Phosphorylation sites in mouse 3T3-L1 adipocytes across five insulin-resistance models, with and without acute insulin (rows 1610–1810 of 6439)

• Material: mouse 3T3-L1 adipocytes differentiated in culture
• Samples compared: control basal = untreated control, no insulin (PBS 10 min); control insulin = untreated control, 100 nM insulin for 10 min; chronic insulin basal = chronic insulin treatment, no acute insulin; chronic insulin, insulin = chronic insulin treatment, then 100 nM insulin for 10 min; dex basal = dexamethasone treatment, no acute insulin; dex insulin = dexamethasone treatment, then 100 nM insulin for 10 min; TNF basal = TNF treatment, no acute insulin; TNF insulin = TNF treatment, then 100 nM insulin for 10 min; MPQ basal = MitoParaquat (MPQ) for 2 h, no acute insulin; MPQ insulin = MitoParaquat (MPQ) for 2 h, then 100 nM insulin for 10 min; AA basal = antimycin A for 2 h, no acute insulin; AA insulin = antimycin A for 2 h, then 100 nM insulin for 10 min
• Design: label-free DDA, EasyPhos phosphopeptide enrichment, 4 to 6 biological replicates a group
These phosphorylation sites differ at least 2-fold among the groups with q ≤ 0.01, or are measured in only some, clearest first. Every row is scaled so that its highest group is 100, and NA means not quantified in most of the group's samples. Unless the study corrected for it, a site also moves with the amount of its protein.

symbol	site	protein_id	protein	control basal	control insulin	chronic insulin basal	chronic insulin, insulin	dex basal	dex insulin	TNF basal	TNF insulin	MPQ basal	MPQ insulin	AA basal	AA insulin
Cd2ap	S404	Q9JLQ0	CD2-associated protein	35	84	42	60	32	85	57	81	38	100	37	66
Dennd4c	S1321	A6H8H2	DENN domain-containing protein 4C	29	66	NA	11	21	100	29	58	NA	61	13	32
Slc9a1	S606	Q61165	Sodium/hydrogen exchanger 1	19	9	6	NA	100	59	12	12	13	10	63	67
Eif4g3	S436	Q80XI3	Eukaryotic translation initiation factor 4 gamma 3	41	100	31	37	42	97	47	69	34	75	27	54
Shroom1	S188	Q5SX79	Protein Shroom1	NA	19	4	NA	24	100	NA	9	NA	23	NA	16
Alkbh5	S372	Q3TSG4	RNA demethylase ALKBH5	52	35	88	43	100	42	38	23	38	24	23	11
Tjp2	S1136	Q9Z0U1	Tight junction protein 2	61	56	97	100	45	40	100	85	59	56	56	49
Cgnl1	S284	Q6AW69	Cingulin-like protein 1	41	48	100	98	48	57	69	76	40	48	35	36
Map7d1	S460	A2AJI0	MAP7 domain-containing protein 1	42	54	28	23	16	22	100	97	33	43	28	43
Cnpy4	S64	Q8BQ47	Protein canopy homolog 4	78	82	92	94	27	19	81	71	92	95	100	93
Gorasp2	T222	Q99JX3	Golgi reassembly-stacking protein 2	37	100	43	45	18	84	50	81	19	88	38	76
Gorasp2	T225	Q99JX3	Golgi reassembly-stacking protein 2	37	100	43	45	18	84	50	81	19	88	38	76
Specc1l	S386	Q2KN98	Cytospin-A	61	38	97	100	18	19	61	41	56	51	62	36
Dnaja1	S83	P63037	DnaJ homolog subfamily A member 1	22	92	14	75	23	100	33	67	14	96	16	62
Arfip1	S79	G5E8V9	Arfaptin-1	36	100	42	64	16	80	38	62	34	76	19	50
Hnrnpk	S216	P61979	Heterogeneous nuclear ribonucleoprotein K	32	35	41	45	37	37	100	84	41	41	38	35
Ssbp2	S321	Q9CYZ8	Single-stranded DNA-binding protein 2	50	33	48	51	72	38	100	76	55	35	62	43
Acsl1	S74	P41216	Long-chain-fatty-acid--CoA ligase 1	78	85	27	17	48	51	85	100	66	74	41	41
Rcn1	S74	Q05186	Reticulocalbin-1	74	64	53	78	28	29	98	92	99	82	97	100
Tgif1	S157 and/or S162	P70284	Homeobox protein TGIF1	37	40	50	63	52	51	100	86	34	35	25	27
Rptor	S863	Q8K4Q0	Regulatory-associated protein of mTOR	45	100	23	47	22	61	23	65	38	76	35	71
Epb41l1	T550	Q9Z2H5	Band 4.1-like protein 1	100	71	48	64	29	24	71	70	87	64	61	46
Sh3pxd2a	S1034	O89032	SH3 and PX domain-containing protein 2A	100	35	48	59	75	83	94	42	82	46	62	31
Mycbp2	S2889	Q7TPH6	E3 ubiquitin-protein ligase MYCBP2	100	40	44	30	29	15	75	46	81	34	52	26
Cep350	S1259	E9Q309	Centrosome-associated protein 350	22	73	22	15	14	90	35	59	22	100	14	55
Tax1bp3	S2	Q9DBG9	Tax1-binding protein 3	NA	85	NA	68	NA	50	17	100	NA	85	NA	38
Lig1	S188	P37913	DNA ligase 1	26	24	31	29	15	16	93	100	22	24	25	31
Marcks	S127	P26645	Myristoylated alanine-rich C-kinase substrate	79	32	100	100	2	5	36	46	67	38	43	56
Pkp2	S155	Q9CQ73	Plakophilin-2	39	45	100	81	81	68	34	24	27	18	31	28
Zkscan3	S223	Q91VW9	Zinc finger protein with KRAB and SCAN domains 3	37	56	36	40	67	100	38	47	43	84	33	49
Cep170	S463	Q6A065	Centrosomal protein of 170 kDa	12	77	22	53	8	78	13	100	11	75	9	98
Ahnak	T3094	E9Q616	AHNAK nucleoprotein	36	23	42	100	17	42	43	30	39	46	36	34
Tbc1d2b	S475	Q3U0J8	TBC1 domain family member 2B	8	100	NA	5	5	32	10	39	10	71	10	29
Plekhg3	S76	Q4VAC9	Pleckstrin homology domain-containing family G member 3	32	100	21	34	11	77	23	73	28	98	19	58
Cic	S2311	Q924A2	Protein capicua homolog	22	76	60	59	22	65	46	100	20	76	34	70
Ranbp2	S2330	Q9ERU9	E3 SUMO-protein ligase RanBP2	85	9	63	6	93	59	55	18	70	40	100	70
Cavin1	S38	O54724	Caveolae-associated protein 1	59	61	25	13	100	86	52	55	74	69	62	98
Apbb2	S123	Q9DBR4	Amyloid beta precursor protein binding family B member 2	22	43	26	29	49	100	18	30	16	30	18	36
Cep170	T1044	Q6A065	Centrosomal protein of 170 kDa	66	20	100	57	49	21	73	30	74	34	82	50
Cfl2	S3	P45591	Cofilin-2	57	53	52	49	22	25	100	98	36	38	22	18
Phldb1	S472	Q6PDH0	Pleckstrin homology-like domain family B member 1	78	39	45	38	100	65	65	40	72	52	64	42
Jpt1	S87	P97825	Jupiter microtubule associated homolog 1	40	40	49	52	37	35	100	93	32	36	43	43
Iqsec1	S106	Q8R0S2	IQ motif and SEC7 domain-containing protein 1	13	83	NA	35	20	100	13	67	14	81	NA	65
Bcl9l	S121	Q67FY2	B-cell CLL/lymphoma 9-like protein	32	48	28	57	45	82	55	78	27	83	91	100
Nherf1	S275	P70441	Na(+)/H(+) exchange regulatory cofactor NHE-RF1	33	30	38	43	71	57	100	82	47	44	40	34
Hirip3	S80	Q8BLH7	HIRA-interacting protein 3	31	61	28	43	46	100	85	96	27	74	35	57
Cnot3	S299	Q8K0V4	CCR4-NOT transcription complex subunit 3	52	55	50	50	33	38	100	100	45	56	51	42
Nucb1	S85	Q02819	Nucleobindin-1	61	54	63	56	43	30	100	79	72	56	79	66
Tfeb	S113	Q9R210	Transcription factor EB	36	47	59	100	39	59	28	42	40	62	24	36
Lpin1	S293 and/or T298	Q91ZP3	Phosphatidate phosphatase LPIN1	8	47	16	40	46	100	9	34	15	40	6	30
Cd2ap	S458	Q9JLQ0	CD2-associated protein	41	63	36	51	56	74	68	100	40	87	28	43
Triobp	S1604	Q99KW3	TRIO and F-actin-binding protein	74	64	66	81	26	36	100	94	78	70	59	54
Pak2	T143	Q8CIN4	Serine/threonine-protein kinase PAK 2	41	49	100	93	39	38	42	41	40	43	46	44
Fhl3	S232	Q9R059	Four and a half LIM domains protein 3	64	64	100	59	10	NA	31	44	32	31	41	NA
Kif1b	S1054	Q60575	Kinesin-like protein KIF1B	100	66	70	51	24	19	28	23	86	60	60	49
Irs2	S616	P81122	Insulin receptor substrate 2	7	71	8	35	26	100	9	NA	19	72	12	32
Cic	S774	Q924A2	Protein capicua homolog	63	26	61	29	99	48	63	NA	71	25	100	51
Pcnp	T139	Q6P8I4	PEST proteolytic signal-containing nuclear protein	32	50	28	34	57	100	40	52	40	76	30	47
Tnks1bp1	S1241	P58871	182 kDa tankyrase-1-binding protein	25	38	32	39	38	48	69	100	23	43	26	37
Enah	S740	Q03173	Protein enabled homolog	46	42	68	81	40	35	100	82	53	54	60	45
Cdk18	S66	Q04899	Cyclin-dependent kinase 18	29	22	38	23	100	77	32	31	26	24	18	20
Shc1	S422	P98083	SHC-transforming protein 1	11	51	NA	36	13	100	11	32	14	63	11	46
Pabir2	S115	Q6NZE7	PABIR family member 2	76	65	55	51	35	23	100	80	86	88	77	70
Lmo7	S1446	E9PYF4	LIM domain only 7	23	34	17	22	76	100	20	21	32	32	25	31
Ahnak	S1036	E9Q616	AHNAK nucleoprotein	48	26	47	35	63	28	42	27	55	33	100	62
Ints3	S1040	Q7TPD0	Integrator complex subunit 3	3	47	NA	14	28	24	NA	100	5	63	9	37
R3hdm1	S262	E9Q9Q2	R3H domain containing 1	53	56	91	100	72	59	50	51	53	44	33	29
Arhgap31	S389	A6X8Z5	Rho GTPase-activating protein 31	NA	NA	9	6	NA	NA	48	100	7	8	14	3
Arhgap35	T1112	Q91YM2	Rho GTPase-activating protein 35	NA	44	NA	NA	NA	8	NA	100	NA	NA	77	68
Larp4b	S500	Q6A0A2	La-related protein 4B	32	76	38	61	80	100	60	88	38	83	35	72
Eif4ebp1	T10	Q60876	Eukaryotic translation initiation factor 4E-binding protein 1	4	72	NA	53	NA	37	NA	59	17	100	3	NA
Chchd6	S33	Q91VN4	MICOS complex subunit Mic25	34	32	23	23	71	49	100	88	35	40	46	39
Tle3	T312	Q08122	Transducin-like enhancer protein 3	61	46	100	91	58	49	47	42	50	41	34	29
Nes	S1837	Q6P5H2	Nestin	29	23	36	39	NA	NA	100	91	17	NA	16	21
Pfkfb3	S496	A7UAK5	6-phosphofructo-2-kinase/fructose-2, 6-biphosphatase 3 splice variant 2	10	100	18	4	28	47	8	30	12	76	3	55
Peg3	T25	Q3URU2	Paternally-expressed gene 3 protein	33	28	28	30	100	73	20	18	33	32	37	39
Crybg1	S881	A0A0G2JG52	Crystallin beta-gamma domain containing 1	37	29	32	32	100	79	57	46	33	31	36	35
Epn2	S443	Q8CHU3	Epsin-2	36	35	57	60	100	95	40	38	40	42	33	33
Caap1	S68	Q8VDY9	Caspase activity and apoptosis inhibitor 1	18	79	3	6	72	100	54	31	44	21	39	38
Mcm2	S139	P97310	DNA replication licensing factor MCM2	34	43	23	17	20	25	92	100	36	33	36	28
Son	S2027 and/or S2029 and/or S2031	Q9QX47	Protein SON	49	37	31	19	100	73	26	20	51	42	52	48
Cav1	Y6	P49817	Caveolin-1	NA	33	NA	15	10	100	NA	NA	NA	42	NA	23
Tnrc6b	S1194	Q8BKI2	Trinucleotide repeat-containing gene 6B protein	NA	89	43	57	40	60	14	NA	30	100	9	47
Tex2	S221	Q6ZPJ0	Testis-expressed protein 2	69	58	100	85	78	58	60	65	66	54	34	34
Osbpl11	S194	Q8CI95	Oxysterol-binding protein-related protein 11	95	61	63	23	97	73	61	42	100	54	60	65
Akap12	S350	Q9WTQ5	A-kinase anchor protein 12	83	67	93	100	30	24	70	62	83	76	85	71
Amotl1	S840	Q9D4H4	Angiomotin-like protein 1	49	33	28	26	100	89	44	31	53	45	45	38
Reps1	T538	O54916	RalBP1-associated Eps domain-containing protein 1	29	79	42	42	9	NA	42	78	37	100	27	72
Ice1	S676	E9Q286	Little elongation complex subunit 1	36	68	35	46	61	100	70	85	36	66	28	48
Spp1	S289	P10923	Osteopontin	8	12	23	20	5	4	62	100	11	15	12	10
Arfgap2	S431	Q99K28	ADP-ribosylation factor GTPase-activating protein 2	70	71	68	68	100	81	62	48	60	49	29	28
Afap1	T687	Q80YS6	Actin filament-associated protein 1	79	87	100	96	17	4	58	23	19	61	79	76
Arhgap31	S1163	A6X8Z5	Rho GTPase-activating protein 31	32	32	35	34	16	14	93	100	25	26	14	21
Srrm2	S1647	Q8BTI8	Serine/arginine repetitive matrix protein 2	59	73	45	28	100	94	31	30	51	75	60	73
Arhgef17	S994	Q80U35	Rho guanine nucleotide exchange factor 17	72	24	43	24	98	58	100	52	80	30	79	56
Arhgef5	S851	E9Q7D5	Rho guanine nucleotide exchange factor 5	20	23	22	21	76	100	24	33	21	27	12	35
Dclk1	S358	Q9JLM8	Serine/threonine-protein kinase DCLK1	19	28	11	10	22	8	100	54	19	31	33	29
Sh3pxd2a	S643	O89032	SH3 and PX domain-containing protein 2A	80	68	39	32	100	93	59	50	70	59	82	74
Casp7	S18	P97864	Caspase-7	35	23	13	24	27	19	80	100	27	39	48	41
Tacc2	S736	Q9JJG0	Transforming acidic coiled-coil-containing protein 2	NA	68	NA	81	NA	100	NA	64	7	91	5	52
Tgfb1i1	S186	Q62219	Transforming growth factor beta-1-induced transcript 1 protein	42	37	55	64	30	33	100	87	39	43	43	40
Wac	S265	Q924H7	WW domain-containing adapter protein with coiled-coil	33	69	14	35	44	100	23	49	27	76	30	49
Ptpn12	S734	P35831	Tyrosine-protein phosphatase non-receptor type 12	60	61	75	82	33	38	100	95	47	49	44	47
Map1a	S981	Q9QYR6	Microtubule-associated protein 1A	62	53	87	94	35	28	100	86	67	62	70	59
Fam117b	S10	Q3U3E2	Protein FAM117B	21	16	86	100	42	36	27	23	25	24	27	24
Ncoa6	S1485	Q9JL19	Nuclear receptor coactivator 6	10	56	16	18	15	66	12	100	10	66	8	72
Cgnl1	S262	Q6AW69	Cingulin-like protein 1	20	24	100	94	37	33	46	45	31	36	33	23
Triobp	S900	Q99KW3	TRIO and F-actin-binding protein	27	27	80	100	21	24	30	32	29	27	30	29
Peak1	T1141	Q69Z38	Inactive tyrosine-protein kinase PEAK1	27	29	32	49	15	19	100	92	50	28	33	29
Ahnak	S257	E9Q616	AHNAK nucleoprotein	36	76	47	92	56	62	35	100	43	96	28	56
Mcm2	T25	P97310	DNA replication licensing factor MCM2	32	41	22	21	13	20	96	100	22	36	23	31
Irf2bpl	S638	Q8K3X4	Probable E3 ubiquitin-protein ligase IRF2BPL	26	25	40	41	100	74	37	27	31	26	34	26
Slc15a4	S291	Q91W98	Solute carrier family 15 member 4	31	16	NA	NA	33	44	NA	10	11	NA	100	NA
Nup153	S615	E9Q3G8	Nuclear pore complex protein Nup153	23	54	28	30	42	100	27	43	28	68	25	57
Tbc1d15	S203	Q9CXF4	TBC1 domain family member 15	95	16	100	24	33	13	48	16	97	24	81	20
Specc1l	S385	Q2KN98	Cytospin-A	62	33	98	100	14	NA	61	39	56	51	62	36
Mtss1	S636	Q8R1S4	Protein MTSS 1	33	67	84	100	21	33	25	41	40	76	37	61
Itsn1	S971	Q9Z0R4	Intersectin-1	37	37	57	53	100	66	17	22	31	24	69	54
Lmo7	S699	E9PYF4	LIM domain only 7	30	19	24	12	100	83	39	23	32	32	23	16
Rin2	S495	Q9D684	Ras and Rab interactor 2	26	100	NA	NA	33	75	24	57	18	90	39	88
Phldb1	S520	Q6PDH0	Pleckstrin homology-like domain family B member 1	68	49	50	44	100	79	70	58	70	51	58	37
Ints3	S1038	Q7TPD0	Integrator complex subunit 3	3	48	NA	6	28	24	9	100	7	65	10	35
Map7d2	S315	A2AG50	MAP7 domain-containing protein 2	67	NA	NA	NA	100	74	NA	NA	NA	2	NA	NA
Prkab1	S108	Q9R078	5'-AMP-activated protein kinase subunit beta-1	29	39	36	30	71	68	30	35	26	31	100	90
Ncor2	S1579	Q9WU42	Nuclear receptor corepressor 2	39	85	39	29	57	100	30	41	33	72	38	52
Wdr59	S603	Q8C0M0	GATOR2 complex protein WDR59	34	99	37	62	14	72	26	64	23	100	23	74
Alkbh3	S28	Q8K1E6	Alpha-ketoglutarate-dependent dioxygenase alkB homolog 3	50	54	54	100	25	51	72	60	53	65	47	46
Syap1	S298	Q9D5V6	Synapse-associated protein 1	59	24	63	45	74	29	62	36	62	32	100	60
Dcun1d3	S17	Q8K0V2	DCN1-like protein 3	36	33	48	59	100	99	32	29	33	36	33	30
Fchsd2	Y659	Q3USJ8	F-BAR and double SH3 domains protein 2	31	100	43	43	14	49	32	62	30	79	34	52
Cdc42bpa	S1706	Q3UU96	Serine/threonine-protein kinase MRCK alpha	57	100	66	73	34	43	35	57	57	93	45	81
Nopchap1	S66	Q9CX66	NOP protein chaperone 1	24	98	52	72	26	98	50	100	25	88	22	67
Pikfyve	S20	Q9Z1T6	1-phosphatidylinositol 3-phosphate 5-kinase	20	37	NA	100	NA	21	73	48	19	59	NA	29
Wdr59	S848	Q8C0M0	GATOR2 complex protein WDR59	NA	94	17	79	NA	76	NA	73	NA	100	NA	76
Nos3	S632	P70313	Nitric oxide synthase 3	7	100	NA	NA	NA	NA	NA	18	NA	39	NA	46
Hnrnpa2b1	S102	O88569	Heterogeneous nuclear ribonucleoproteins A2/B1	37	35	22	28	60	46	100	76	31	29	58	42
Rxra	S22	P28700	Retinoic acid receptor RXR-alpha	32	67	28	27	49	100	19	40	25	61	30	45
Epb41l1	S461 and/or S466	Q9Z2H5	Band 4.1-like protein 1	100	35	50	50	69	34	61	34	88	36	94	63
Tent4b	S48	Q68ED3	Terminal nucleotidyltransferase 4B	14	95	23	24	24	100	5	71	12	66	13	31
Wnk1	S2367	P83741	Serine/threonine-protein kinase WNK1	34	30	37	40	100	61	37	35	42	41	41	37
Dock7	S1382	Q8R1A4	Dedicator of cytokinesis protein 7	34	82	11	18	35	50	22	57	28	78	63	100
Rab3il1	S169	Q8VDV3	Guanine nucleotide exchange factor for Rab-3A	42	100	26	51	15	34	26	49	39	84	35	61
Srrm2	S2224	Q8BTI8	Serine/arginine repetitive matrix protein 2	26	65	19	31	23	100	34	62	30	74	23	57
Son	S2038 and/or T2040	Q9QX47	Protein SON	53	41	30	19	100	85	41	23	54	42	58	59
Eml3	S177	Q8VC03	Echinoderm microtubule-associated protein-like 3	79	67	28	20	99	100	45	52	74	50	48	46
Bltp1	S3653	A2AAE1	Bridge-like lipid transfer protein family member 1	NA	100	NA	37	NA	90	NA	58	NA	97	NA	61
Fam114a2	S119	Q8VE88	Protein FAM114A2	NA	100	NA	16	NA	43	NA	34	NA	82	NA	62
Mxra7	S118	Q9CZH7	Matrix-remodeling-associated protein 7	50	36	54	59	34	27	100	81	46	45	50	45
Phldb1	S522	Q6PDH0	Pleckstrin homology-like domain family B member 1	68	49	50	44	100	80	70	58	71	51	58	37
Mcmbp	S154	Q8R3C0	Mini-chromosome maintenance complex-binding protein	33	33	27	23	95	100	35	41	27	32	31	30
Jund	S90	P15066	Transcription factor JunD	16	75	17	39	NA	100	11	70	10	76	15	61
Fam13a	S397	Q8BGI4	Protein FAM13A	12	42	7	28	25	100	7	12	7	57	52	44
Rreb1	S161	Q3UH06	Ras-responsive element-binding protein 1	64	93	36	39	67	100	42	51	57	87	55	73
Mcm2	S140	P97310	DNA replication licensing factor MCM2	36	43	24	16	24	24	89	100	36	32	38	30
Cbr1	S3	P48758	Carbonyl reductase [NADPH] 1	30	31	48	45	90	100	25	13	38	26	45	25
Rbm7	S136	Q9CQT2	RNA-binding protein 7	45	62	35	32	59	79	64	74	29	57	80	100
Wiz	S1029	O88286	Protein Wiz	44	84	29	45	41	100	62	82	35	75	16	48
Synpo	S838	Q8CC35	Synaptopodin	37	39	35	46	12	13	100	89	62	58	43	35
Klc4	S611	Q9DBS5	Kinesin light chain 4	39	32	34	16	100	82	55	NA	49	45	53	33
Aldoa	S46	P05064	Fructose-bisphosphate aldolase A	56	65	44	44	91	100	41	36	49	54	51	50
Srrm1	S725	Q52KI8	Serine/arginine repetitive matrix protein 1	64	47	72	27	100	81	27	6	73	62	80	88
Pip4p1	S169	Q3TWL2	Type 1 phosphatidylinositol 4,5-bisphosphate 4-phosphatase	19	100	24	18	18	61	16	57	12	82	19	57
Bcar1	S643	Q61140	Breast cancer anti-estrogen resistance protein 1	74	69	94	100	30	18	80	79	61	63	63	64
Gga3	S559	Q8BMI3	ADP-ribosylation factor-binding protein GGA3	NA	100	NA	40	NA	82	NA	60	NA	77	NA	18
Slc36a2	S9	Q8BHK3	Proton-coupled amino acid transporter 2	61	100	29	58	NA	18	35	47	55	97	38	64
Ulk1	S555	O70405	Serine/threonine-protein kinase ULK1	37	47	29	32	96	81	24	42	32	42	100	87
Ahnak	S2000	E9Q616	AHNAK nucleoprotein	46	33	65	75	100	75	32	30	46	32	26	24
Necap2	S181	Q9D1J1	Adaptin ear-binding coat-associated protein 2	40	61	43	50	44	63	71	100	28	53	25	35
Psmb10	S22	O35955	Proteasome subunit beta type-10	23	26	18	10	31	18	100	87	20	16	15	16
Cnot2	S242	Q8C5L3	CCR4-NOT transcription complex subunit 2	52	27	100	67	46	30	30	25	44	23	38	21
Spast	S243	Q9QYY8	Spastin	94	50	98	100	45	31	66	38	80	50	67	43
Dock7	T2114	Q8R1A4	Dedicator of cytokinesis protein 7	9	100	11	53	12	65	10	91	13	32	4	86
Fbxo42	S365	Q6PDJ6	F-box only protein 42	40	100	31	34	16	69	30	70	35	81	31	71
Marcks	S160	P26645	Myristoylated alanine-rich C-kinase substrate	55	51	43	52	20	23	84	100	55	49	53	44
Mycbp2	S2943	Q7TPH6	E3 ubiquitin-protein ligase MYCBP2	30	98	34	39	4	30	34	100	15	55	19	72
Braf	S135	P28028	Serine/threonine-protein kinase B-raf	42	100	39	52	34	72	27	65	34	72	32	64
Srrm2	S2335	Q8BTI8	Serine/arginine repetitive matrix protein 2	36	63	32	36	54	100	46	49	40	79	39	60
Zfyve16	S310	Q80U44	Zinc finger FYVE domain-containing protein 16	60	83	75	83	49	76	91	100	37	67	39	51
Arhgef17	S79	Q80U35	Rho guanine nucleotide exchange factor 17	47	44	39	46	49	51	100	99	47	48	41	42
Asf1a	S166	Q9CQE6	Histone chaperone ASF1A	54	48	46	59	86	77	66	58	NA	23	98	100
Map1a	S999	Q9QYR6	Microtubule-associated protein 1A	38	44	57	100	10	22	58	70	28	35	43	48
Nav1	S810	Q8CH77	Neuron navigator 1	70	62	100	95	76	64	59	51	59	54	33	34
Ahnak	S1573	E9Q616	AHNAK nucleoprotein	51	13	NA	NA	92	22	NA	25	35	NA	100	60
Glcci1	S384	Q8K3I9	Glucocorticoid-induced transcript 1 protein	45	37	86	100	17	13	45	36	57	53	56	47
Ndrg3	T332	Q9QYF9	Protein NDRG3	13	73	22	73	29	100	26	84	14	96	14	56
Sav1	S95	Q8VEB2	Protein salvador homolog 1	39	31	64	79	100	92	72	46	50	54	17	15
Phldb1	S405	Q6PDH0	Pleckstrin homology-like domain family B member 1	59	32	36	26	100	100	67	45	59	52	50	39
Mki67	S1587	E9PVX6	Proliferation marker protein Ki-67	14	4	NA	NA	NA	NA	100	82	NA	NA	37	NA
Rangap1	S405	P46061	Ran GTPase-activating protein 1	56	46	35	32	100	82	57	45	51	41	59	53
Glcci1	S388	Q8K3I9	Glucocorticoid-induced transcript 1 protein	50	48	78	100	36	30	46	46	56	66	62	58
Ppip5k1	S1147	A2ARP1	Inositol hexakisphosphate and diphosphoinositol-pentakisphosphate kinase 1	100	88	74	69	42	38	58	57	96	85	88	83
Golga3	T278	P55937	Golgin subfamily A member 3	7	19	11	8	85	63	11	13	14	9	100	40
Bcl9l	S1475	Q67FY2	B-cell CLL/lymphoma 9-like protein	29	68	50	64	51	100	35	71	31	97	37	65
Kif5b	S412	Q61768	Kinesin-1 heavy chain	23	25	100	84	10	9	29	14	20	25	9	NA
Cdc42bpa	S1693	Q3UU96	Serine/threonine-protein kinase MRCK alpha	72	12	100	30	57	NA	32	7	98	18	62	11
Tnk2	S622	O54967	Activated CDC42 kinase 1	38	100	17	28	26	33	39	56	21	93	23	58
Borcs7	S44	Q9CRC6	BLOC-1-related complex subunit 7	14	26	12	10	39	23	9	11	11	NA	100	NA
Dcaf10	S98	A2AKB9	DDB1- and CUL4-associated factor 10	41	41	45	46	100	94	56	51	36	41	42	39
Tns3	S1149	Q5SSZ5	Tensin-3	57	73	62	59	21	49	78	100	35	45	35	45
Obi1	S715	Q8K2Y0	ORC ubiquitin ligase 1	29	30	38	47	31	31	100	81	34	33	35	30
Ankib1	S906	Q6ZPS6	Ankyrin repeat and IBR domain-containing protein 1	28	80	46	67	47	100	16	83	11	77	34	53